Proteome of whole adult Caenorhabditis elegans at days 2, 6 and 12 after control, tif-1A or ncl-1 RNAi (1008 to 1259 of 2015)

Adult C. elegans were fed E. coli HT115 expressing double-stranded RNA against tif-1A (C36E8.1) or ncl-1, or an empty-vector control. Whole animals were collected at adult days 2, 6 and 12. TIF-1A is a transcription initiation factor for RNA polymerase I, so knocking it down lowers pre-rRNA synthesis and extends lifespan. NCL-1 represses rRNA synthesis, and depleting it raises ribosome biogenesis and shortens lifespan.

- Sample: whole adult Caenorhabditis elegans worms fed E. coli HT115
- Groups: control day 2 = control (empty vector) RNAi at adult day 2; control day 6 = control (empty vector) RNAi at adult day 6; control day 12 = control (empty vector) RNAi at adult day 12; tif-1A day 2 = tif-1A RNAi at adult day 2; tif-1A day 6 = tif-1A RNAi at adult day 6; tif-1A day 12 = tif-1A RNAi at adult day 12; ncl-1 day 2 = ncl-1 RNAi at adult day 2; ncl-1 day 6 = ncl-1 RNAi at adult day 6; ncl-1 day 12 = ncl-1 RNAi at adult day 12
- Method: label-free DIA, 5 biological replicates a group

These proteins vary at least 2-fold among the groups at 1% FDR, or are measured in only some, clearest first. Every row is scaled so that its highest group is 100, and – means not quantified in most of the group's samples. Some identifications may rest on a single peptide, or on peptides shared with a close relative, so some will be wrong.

gene	protein	control day 2	control day 6	control day 12	tif-1A day 2	tif-1A day 6	tif-1A day 12	ncl-1 day 2	ncl-1 day 6	ncl-1 day 12
sptl-2	Serine palmitoyltransferase 2	100	79	29	73	76	39	76	80	35
zmp-3	Matrix metalloproteinase-C	50	72	100	55	73	96	56	71	96
CELE_F52E1.14	ZP domain-containing protein	61	66	35	66	100	48	28	44	25
cdr-6	CaDmium Responsive	56	100	67	38	57	38	43	71	38
CELE_T21F4.1	Uncharacterized protein	52	100	13	35	38	9	19	53	9
mrps-31	Small ribosomal subunit protein mS31	74	61	50	82	66	52	100	78	59
CELE_Y105E8A.1	Glutaredoxin domain-containing protein	47	62	95	61	81	100	46	66	81
acl-4	ACyLtransferase-like	100	81	48	74	89	43	71	68	31
moc-6	Molybdopterin synthase sulfur carrier subunit	51	82	95	69	100	95	39	53	65
acl-1	Putative 1-acyl-sn-glycerol-3-phosphate acyltransferase acl-1	100	80	42	74	85	59	97	93	50
F26H9.5	Probable phosphoserine aminotransferase	66	72	48	73	100	64	55	63	36
tomm-70	Mitochondrial import receptor subunit tomm-70	83	78	64	80	66	50	100	96	81
flp-28	FMRF-Like Peptide	33	46	100	38	38	50	26	45	62
nep-17	NEPrilysin metallopeptidase family	99	87	100	59	44	49	89	82	83
CELE_Y57G11C.40	DUF19 domain-containing protein	–	50	76	–	65	100	32	38	68
hpo-32	Remorin_C domain-containing protein	7	8	12	51	74	100	10	91	24
CELE_T22B11.4	Protein kinase domain-containing protein	56	50	61	95	80	100	63	40	52
F44G4.1	Brix domain-containing protein F44G4.1	58	56	21	42	33	32	76	73	100
ptr-21	PaTched Related family	100	100	36	62	76	41	60	90	37
C35A5.6	Uncharacterized protein C35A5.6	20	29	43	36	41	100	–	22	38
CELE_F58F9.3	Restriction endonuclease	65	69	66	34	32	39	62	100	87
lec-11	Galectin	45	57	100	39	37	56	29	37	57
ifc-2	Intermediate filament protein ifc-2	58	54	100	55	54	87	51	47	77
pos-1	RNA-binding protein pos-1	49	–	–	39	34	100	41	97	–
dod-23	Downstream Of DAF-16 (Regulated by DAF-16)	23	57	52	32	83	100	46	73	83
F54D1.6	Uncharacterized protein F54D1.6	42	46	65	64	69	100	42	39	59
CELE_Y48B6A.13	Diphosphomevalonate decarboxylase	57	47	44	65	63	64	98	93	100
nhl-2	NHL (Ring finger b-box coiled coil) domain containing	53	42	61	66	62	100	67	44	62
hpl-1	Chromobox protein homolog hpl-1	38	45	87	56	59	76	76	48	100
CELE_T04C12.11	LITAF domain-containing protein	30	46	64	46	66	100	39	42	65
B0024.11	Putative pseudouridine synthase B0024.11	64	43	43	71	73	71	100	87	99
spot-1	Putative methyltransferase spot-1	60	51	42	72	76	65	92	94	100
CELE_F22B8.7	MOSC domain-containing protein	50	100	98	47	70	57	45	78	66
klp-12	Kinesin-like protein klp-12	64	62	56	77	100	86	46	51	50
CELE_F37H8.3	HAD family phosphatase	43	56	47	41	77	100	39	48	33
R05D3.9/R05D3.10	Uncharacterized protein R05D3.9	55	72	63	63	100	93	37	55	48
CELE_ZK418.5	BOS complex subunit TMEM147	99	27	13	83	100	41	58	22	–
lipl-5	Lipase lipl-5	100	85	73	48	47	28	68	70	34
CELE_ZK1320.13	Purkinje cell protein 4-like protein 1	80	97	52	100	97	55	51	79	36
CELE_W04B5.3	Galectin	45	81	100	46	78	77	34	40	58
F46C5.1	Uncharacterized protein F46C5.1	–	–	56	32	35	38	10	–	100
CELE_F59A6.5	Phorbol-ester/DAG-type domain-containing protein	100	84	87	74	48	40	79	87	72
Y105C5B.9	Phytanoyl-CoA dioxygenase domain-containing protein 1 homolog	100	75	20	81	73	89	77	57	23
lgc-32	Ligand-Gated ion Channel	45	70	100	53	67	75	60	80	98
CELE_M7.8	aralkylamine N-acetyltransferase	44	68	64	58	97	100	48	70	65
mppb-1	Mitochondrial-processing peptidase subunit beta	82	66	51	81	62	46	100	90	71
lst-4	Sorting nexin lst-4	25	30	71	10	13	30	11	74	100
pir-1	RNA/RNP complex-1-interacting phosphatase homolog	60	30	12	82	69	12	100	54	16
dnj-14	DNaJ domain (Prokaryotic heat shock protein)	44	54	77	54	66	100	56	55	88
B0280.9	U3 small nucleolar RNA-associated protein 18 homolog	75	73	16	81	82	46	100	82	70
sbds-1	Ribosome maturation protein SBDS	47	42	45	95	100	67	49	48	50
cpg-1	Chondroitin proteoglycan 1	46	100	46	41	52	46	31	89	45
mrpl-9	Mitochondrial Ribosomal Protein, Large	84	60	48	78	64	59	100	80	64
CELE_F23F1.6	Cationic amino acid transporter C-terminal domain-containing protein	39	58	87	46	48	100	28	52	59
CELE_W01A11.1	Epoxide hydrolase	32	85	100	37	42	57	34	78	69
zig-11	2 (Zwei) IG domain protein	47	63	87	63	84	100	46	53	74
fzy-1	WD repeat-containing protein fzy-1	100	27	66	97	58	50	95	44	52
pap-1	Poly-A Polymerase	52	40	95	69	73	100	87	56	93
CELE_H34I24.2	CUB domain-containing protein	42	53	65	45	53	100	36	32	45
chdp-1	Calponin homology domain-containing protein	36	37	83	51	55	67	100	38	95
gstk-1	Glutathione S-transferase kappa 1	62	100	67	38	71	55	48	89	46
prdx-2	Peroxiredoxin prdx-2	89	100	68	77	80	50	73	89	53
F52C9.3	Uncharacterized protein F52C9.3	67	51	48	68	56	55	100	87	85
F33H2.3	Acidic leucine-rich nuclear phosphoprotein 32-related protein 1	44	47	100	56	48	53	63	60	100
cct-7	Chaperonin Containing TCP-1	89	69	61	84	59	48	100	88	64
mtss-1	Single-stranded DNA-binding protein, mitochondrial	61	50	47	69	51	47	100	82	75
C28C12.4	SXP/RAL-2 family protein Ani s 5-like cation-binding domain-containing protein	–	29	24	36	82	100	–	–	24
CELE_Y45G5AM.3	FBA_2 domain-containing protein	20	–	36	50	100	78	–	–	–
rpl-37A	Large ribosomal subunit protein eL43	100	68	32	51	32	25	68	57	38
ssp-16	Sperm-specific class P protein 16	52	–	–	100	21	20	67	–	–
cpt-5	Carnitine Palmitoyl Transferase	67	100	55	35	38	29	72	78	46
cyp-25a3	CYtochrome P450 family	91	36	39	98	100	60	65	40	41
CELE_F36A2.7	Cytochrome c oxidase subunit 4	50	64	87	44	57	88	55	78	100
CELE_F32D8.12	D-lactate dehydrogenase (cytochrome)	92	81	52	100	92	62	59	52	37
F44E2.4	Uncharacterized protein F44E2.4	–	–	27	9	38	25	100	15	35
parn-2	PARN (Poly(A)-specific RiboNuclease) homolog	66	45	39	72	61	45	100	78	80
CELE_ZK742.4	NADH:flavin oxidoreductase/NADH oxidase N-terminal domain-containing protein	47	49	100	56	52	89	38	47	85
CELE_K01C8.1	L-serine deaminase	92	64	39	86	100	36	96	73	54
hmp-2	Beta-catenin-like protein hmp-2	48	58	100	61	72	98	68	57	95
zig-9	2 (Zwei) IG domain protein	54	74	100	46	45	74	47	59	91
cyp-14a5	CYtochrome P450 family	47	81	24	27	100	82	26	53	44
ZK512.4	Signal recognition particle 9 kDa protein	92	75	49	100	86	69	91	76	52
hil-2	Histone H1.2	44	37	72	38	37	33	100	36	68
C18A11.1	Activator of Hsp90 ATPase homolog 1-like protein	93	100	48	40	58	48	60	73	53
lea-1	Plant Late Embryo Abundant (LEA) related	39	79	87	43	48	69	57	87	100
mex-1	C3H1-type domain-containing protein	100	100	68	87	62	49	82	96	48
kcc-1	K+/Cl-Cotransporter	51	61	91	53	62	100	47	56	73
msp-3	Major sperm protein 3	71	–	–	100	17	12	98	–	–
CELE_W10G11.19	DUF4105 domain-containing protein	98	71	52	100	85	70	87	39	27
klp-16	Kinesin-like protein	95	100	76	84	52	46	75	95	69
stc-1	STCH (Truncated HSP) family	87	79	54	86	100	76	63	61	41
tag-281	Uncharacterized protein	99	62	39	82	60	50	100	77	60
icd-2	Nascent polypeptide-associated complex subunit alpha	100	62	53	91	61	39	96	83	49
trpa-1	Transient receptor potential cation channel subfamily A member 1 homolog	–	38	98	26	52	100	–	35	76
inx-15	Innexin	50	65	100	48	44	71	55	58	81
cec-3	Chromo domain-containing protein cec-3	67	44	84	93	85	94	100	48	90
evl-20	ADP-ribosylation factor-like protein 2	100	78	53	87	81	55	98	78	36
cdc-48.3	ATPase family protein 2 homolog	47	62	72	73	87	96	70	79	100
hmg-11	HMG	39	27	100	34	46	64	64	27	79
spp-10	SaPosin-like Protein family	49	84	69	66	67	100	50	87	83
asp-6	Aspartic protease 6	96	100	43	46	53	71	50	93	38
abce-1	ABC transporter, class E	86	56	44	85	79	73	100	73	66
egl-21	Carboxypeptidase E	31	48	76	64	58	100	31	30	70
tim-1	Protein timeless homolog	32	41	100	32	26	40	30	52	83
mboa-3	Lysophospholipid acyltransferase	100	51	36	65	66	49	64	51	26
emb-8	NADPH--cytochrome P450 reductase	96	100	59	67	80	62	72	77	44
timm-17B.1	Probable mitochondrial import inner membrane translocase subunit tim-17B.1	94	75	54	87	63	48	100	91	70
igdb-2	Ig-like and fibronectin type-III domain-containing protein 2	49	71	100	59	72	82	61	59	94
mig-14	Protein wntless homolog	39	49	79	50	61	100	57	53	65
lips-15	LIPaSe related	11	–	96	40	17	100	–	–	–
gba-4	Putative glucosylceramidase 4	100	62	17	59	57	21	62	55	34
Y51H4A.7	Probable urocanate hydratase	85	84	60	89	100	62	72	73	45
CELE_F18C12.3	Serum response factor-binding protein 1	50	38	54	44	33	26	83	84	100
CELE_T04A11.2	Phenazine biosynthesis-like domain-containing protein	92	77	28	90	100	72	76	53	24
mrg-1	Mortality factor related protein 1	59	44	76	76	69	100	78	50	83
CELE_T28C6.7	Kinesin motor domain-containing protein	100	87	56	72	65	50	90	85	56
Y43F8C.13	Nucleoside hydrolase	69	84	35	54	100	53	51	60	32
B0403.3	Uncharacterized protein B0403.3	35	33	100	22	33	69	21	24	87
ugt-12	UDP-GlucuronosylTransferase	78	94	36	76	100	53	52	66	36
C46A5.6	Uncharacterized protein	100	38	38	90	81	39	92	65	44
msp-78	Major sperm protein 78	59	–	–	100	26	18	85	–	17
nep-2	Neprilysin-2	38	55	73	61	73	100	37	43	58
nuc-1	Deoxyribonuclease-2	85	100	38	38	62	48	62	98	33
CELE_E01A2.5	Diphthine--ammonia ligase	42	49	43	57	54	71	63	65	100
CELE_F07G6.10	Saposin B-type domain-containing protein	–	47	72	74	96	100	–	29	25
CELE_T24B8.3	Prothymosin alpha	41	21	100	34	41	65	88	31	93
acl-2	Putative 1-acyl-sn-glycerol-3-phosphate acyltransferase acl-2	86	100	56	58	79	57	66	77	47
bca-1	Beta carbonic anhydrase 1	79	63	49	100	70	66	61	50	38
fbxa-185	F-box A protein	100	94	57	80	77	42	79	93	50
frl-1	FRL (Formin Related gene in Leukocytes) homolog	46	63	79	58	70	100	54	64	78
popl-1	Ribonucleases P/MRP protein subunit popl-1	69	50	19	60	55	41	100	85	99
CELE_F17E9.2	TransThyretin-Related family domain	–	–	100	–	25	93	–	–	78
C55A6.7	DeHydrogenases, Short chain	97	80	51	78	82	57	100	84	35
lipl-1	Lipase lipl-1	44	43	87	18	39	100	50	32	38
ttr-47	TransThyretin-Related family domain	50	66	100	49	69	99	49	58	85
C26B9.5	Serine protease K12H4.7	71	54	100	53	36	55	66	50	64
ugt-41	UDP-GlucuronosylTransferase	35	100	48	32	60	38	20	98	44
ncl-1	B-box type zinc finger protein ncl-1	98	100	68	87	71	50	–	22	22
best-13	Bestrophin homolog 13	–	–	32	19	42	100	–	–	31
C27F2.9	JmjC domain-containing protein	64	51	40	65	65	52	93	100	64
C50F4.8	CPG4 domain-containing protein	23	–	68	71	42	100	46	–	66
clh-6	Chloride channel protein	61	74	100	40	45	63	62	70	83
CELE_F59B1.10	CHK kinase-like domain-containing protein	–	–	100	36	61	52	–	–	15
CELE_T07F10.1	Aminopeptidase	33	68	100	27	47	96	34	46	68
gana-1	GAlactosidase/N-Acetylgalactosaminidase	40	49	74	68	64	76	57	66	100
cyp-34a9	CYtochrome P450 family	–	25	100	–	13	25	25	22	39
clec-63	C-type LECtin	49	52	43	41	53	100	48	46	47
ced-7	ABC transporter ced-7	51	64	100	58	68	90	49	55	90
sma-1	Spectrin beta chain	47	71	100	49	65	92	51	59	75
ketn-1	Kettin homolog	50	70	95	60	82	82	53	66	100
CELE_Y47G6A.21	DeHydrogenases, Short chain	91	70	48	100	95	78	74	60	48
CELE_F12F6.1	BEN domain-containing protein	50	39	86	64	54	74	100	47	95
C24B9.3	VWFA domain-containing protein	100	80	31	61	75	38	58	72	31
dxbp-1	Downstream of XBP-1	10	4	7	7	8	100	5	–	5
let-2	Collagen alpha-2(IV) chain	43	48	61	58	67	100	49	53	69
mrpl-12	Mitochondrial Ribosomal Protein, Large	77	55	38	76	61	53	100	74	63
CELE_Y23H5B.6	ATP-dependent RNA helicase	58	40	34	60	46	38	100	83	90
CELE_Y37A1B.5	Methanethiol oxidase	80	100	62	81	94	89	78	82	43
CELE_F55G11.8	CUB-like domain-containing protein	100	77	41	62	58	25	76	72	–
C27B7.7	Ig-like and fibronectin type-III domain-containing protein C27B7.7	28	30	40	29	35	100	26	25	36
dhfr-1	Putative dihydrofolate reductase	29	94	100	39	58	76	33	99	88
acer-1	ACEtyl-CoA Regulator	46	48	61	96	85	100	56	53	62
cbd-1	Chitin-binding domain protein cbd-1	51	84	100	45	60	73	39	97	83
C49C3.4	EGF-like domain-containing protein	49	80	83	52	74	100	42	46	56
cyld-1	CYLinDromatosis (Human disease gene) homolog	43	59	76	41	59	100	46	55	74
pro-1	Pre-rRNA-processing protein pro-1	66	52	45	59	42	38	100	86	75
CELE_T12D8.9	Protein PFC0760c-like	81	80	61	94	100	49	78	73	56
CELE_F15B10.3	BTB domain-containing protein	26	33	87	48	61	55	100	45	81
sod-3	Superoxide dismutase [Mn] 2, mitochondrial	–	39	76	26	61	100	–	33	61
C56A3.6	EF-hand domain-containing protein	46	66	89	57	79	92	46	64	100
haly-1	Histidine ammonia-lyase	100	93	66	87	86	77	81	59	42
cysl-3	Cysteine synthase 3	51	66	49	93	100	76	50	66	34
CELE_F16H6.10	FTH domain-containing protein	77	91	48	74	100	69	47	58	30
dhs-19	DeHydrogenases, Short chain	41	81	100	54	68	72	33	50	78
sdz-27	SKN-1 Dependent Zygotic transcript	49	50	47	60	60	100	35	47	63
dod-19	Downstream Of DAF-16 (Regulated by DAF-16)	40	74	80	46	64	100	38	44	68
dnj-12	DNaJ domain (Prokaryotic heat shock protein)	93	46	46	100	83	73	85	51	44
T26G10.1	Putative ATP-dependent RNA helicase T26G10.1	24	62	100	19	23	52	35	61	96
CELE_T13F3.6	T20D4.11-like domain-containing protein	67	68	51	29	67	56	59	100	42
CELE_K08D8.6	CUB-like domain-containing protein	73	40	64	74	74	100	49	38	59
C02F12.5	BPTI/Kunitz inhibitor domain-containing protein C02F12.5	25	49	100	43	42	99	28	27	35
CELE_F14D7.7	DUF148 domain-containing protein	–	–	–	–	25	100	–	30	87
rps-27	Small ribosomal subunit protein eS27	100	75	55	73	51	37	93	83	62
pis-1	PIS (Pax-2, IA-1/6, Smad-2 interacting protein) homolog	–	43	95	65	66	100	69	33	70
inx-3	Innexin-3	36	31	98	48	50	66	87	39	100
rmd-1	Regulator of microtubule dynamics protein 1	100	98	87	91	53	49	61	80	47
C06A6.2	MADF domain-containing protein	39	51	49	37	55	100	26	32	34
CELE_Y54G11A.9	FeS cluster biogenesis domain-containing protein	30	43	8	30	24	27	37	49	100
hmp-1	Alpha-catenin-like protein hmp-1	48	54	100	49	59	81	81	54	95
CELE_F14B8.4	Secreted protein	43	73	93	41	46	97	33	70	100
mup-4	Transmembrane matrix receptor MUP-4	41	62	76	59	72	98	58	64	100
CELE_R05D11.4	Probable ATP-dependent RNA helicase DDX52	67	34	37	40	24	29	100	80	78
hsf-1	Heat shock transcription factor hsf-1	96	41	61	81	65	86	100	40	62
asd-2	RNA-binding protein asd-2	51	36	50	69	59	47	100	51	55
hda-3	Histone deacetylase	49	57	100	66	66	94	58	59	88
C05C8.2	KRR1 small subunit processome component	62	44	79	62	44	27	100	99	82
hpo-12	Mitochondrial thiamine pyrophosphate carrier	74	89	77	79	55	50	89	100	91
CELE_K11H12.8	Growth hormone-inducible transmembrane protein	24	33	76	24	16	25	22	35	100
mrpl-13	Mitochondrial Ribosomal Protein, Large	78	71	49	84	66	60	100	89	75
CELE_R11.1	Mitochondrial 2-oxodicarboxylate carrier	68	87	100	69	88	83	49	55	63
Y104H12D.3	sphinganine-1-phosphate aldolase	61	90	82	63	100	96	45	68	68
elo-6	Long chain fatty acid elongase 6	100	95	42	59	63	34	61	77	43
C17F3.1	Lipoprotein	42	–	–	100	13	–	57	–	–
C10C5.4	Aminoacylase-1	59	100	70	50	91	97	64	62	39
CELE_R13A5.10	CMP/dCMP-type deaminase domain-containing protein	74	34	–	100	76	26	64	20	–
gst-16	Glutathione S-Transferase	46	80	76	74	100	76	36	69	70
tmem-135	Transmembrane protein 135 homolog	100	88	49	55	52	31	61	72	33
cup-4	Acetylcholine receptor-like protein cup-4	78	72	61	87	95	100	63	15	65
mrps-10	Small ribosomal subunit protein uS10m	85	64	50	100	71	54	98	82	65
CELE_Y6B3B.5	Putative inositol monophosphatase 3	67	49	49	75	100	86	73	47	37
mrpl-11	Large ribosomal subunit protein uL11m	63	60	44	71	59	57	100	82	61
fld-1	TLC domain-containing protein fld-1	39	51	81	54	56	100	56	54	86
rpb-6	Probable DNA-directed RNA polymerases I, II, and III subunit RPABC2	47	64	21	98	100	44	82	84	41
C27H5.2	TAR DNA-binding protein 43 N-terminal domain-containing protein	41	93	92	58	62	100	34	60	79
cyn-8	Peptidyl-prolyl cis-trans isomerase 8	49	–	67	64	47	74	100	27	88
aak-1	5'-AMP-activated protein kinase catalytic subunit alpha-1	54	77	28	67	100	80	43	64	49
atx-3	Ataxin-3 homolog	47	60	92	55	78	100	51	50	81
crml-1	CARMIL (Capping, ARp2/3, Myosin I Linker protein) homolog	45	63	88	60	86	100	62	70	90
CELE_K10D6.2	Clc-like protein	29	22	71	47	56	96	46	29	100
tnc-2	Troponin C, isoform 2	76	52	48	100	61	66	68	54	50
CELE_R10H10.3	CUB domain-containing protein	81	100	46	62	84	37	71	77	35
CELE_VC5.2	Laminin EGF-like domain-containing protein	43	46	76	61	81	100	42	49	55
CELE_Y49E10.18	Fungal lipase-type domain-containing protein	96	100	35	68	88	59	69	93	29
CELE_F07E5.5	CCHC-type domain-containing protein	45	27	100	36	21	13	60	46	37
cpna-3	CoPiNe domain protein, Atypical	46	68	100	38	53	52	42	62	85
cnt-1	Arf-GAP with ANK repeat and PH domain-containing protein cnt-1	27	37	55	46	60	100	29	32	39
gst-15	Glutathione S-Transferase	–	–	47	62	83	100	35	–	46
C50F2.4	DUF281 domain-containing protein	44	72	84	67	86	100	33	53	69
C18E9.5	Conserved domain protein	90	84	100	48	56	76	81	71	84
rme-2	Receptor Mediated Endocytosis	58	100	76	56	46	33	38	92	44
CELE_F17C11.11	Uncharacterized protein	11	13	25	55	14	10	31	13	100
act-2	Actin-2	56	66	82	50	54	62	71	79	100
mtm-3	Phosphatidylinositol-3,5-bisphosphate 3-phosphatase MTMR3	77	48	74	80	76	100	78	47	70
bir-1	Chromosomal passenger complex protein bir-1	37	43	96	55	54	85	52	55	100
CELE_F17E9.5	DUF7087 domain-containing protein	70	–	–	100	18	17	80	–	–
CELE_ZK484.3	Histone H1	46	42	85	47	48	77	100	35	89
C52A10.1	Carboxylic ester hydrolase	68	77	58	62	100	85	45	57	50
lec-8	Probable galaptin lec-8	56	93	82	33	71	100	55	83	57
hcp-1	HoloCentric chromosome binding Protein	59	76	100	50	50	63	48	60	85
F53E10.6	RRP15-like protein	62	34	29	42	31	89	100	72	63
cah-3	Putative carbonic anhydrase 3	64	84	100	43	57	68	51	43	71
CELE_T20D4.7	Thioredoxin domain-containing protein	54	67	57	45	91	100	39	56	77
simr-1	Protein simr-1	100	81	35	88	69	65	76	83	60
CELE_F21C10.9	N-acetyltransferase domain-containing protein	90	54	36	61	44	18	77	46	100
pept-2	Peptide transporter family 2	36	36	73	50	63	100	40	37	57
decr-1.1	Uncharacterized oxidoreductase F53C11.3	64	100	80	44	56	50	53	77	68
cyp-25a1	CYtochrome P450 family	43	100	32	36	52	–	44	74	–
smr-1	SMN (Survival of Motor Neuron protein) Related	95	35	77	70	56	53	100	40	87
C17C3.1	Palmitoyl-CoA hydrolase	44	100	76	41	64	51	42	75	60
CELE_ZK669.2	Gamma-interferon-inducible lysosomal thiol reductase	–	–	27	–	32	100	–	–	35
lec-10	Galectin	77	100	58	75	98	55	47	68	44
eol-1	Enhanced Olfactory Learning	–	11	34	100	8	48	–	20	66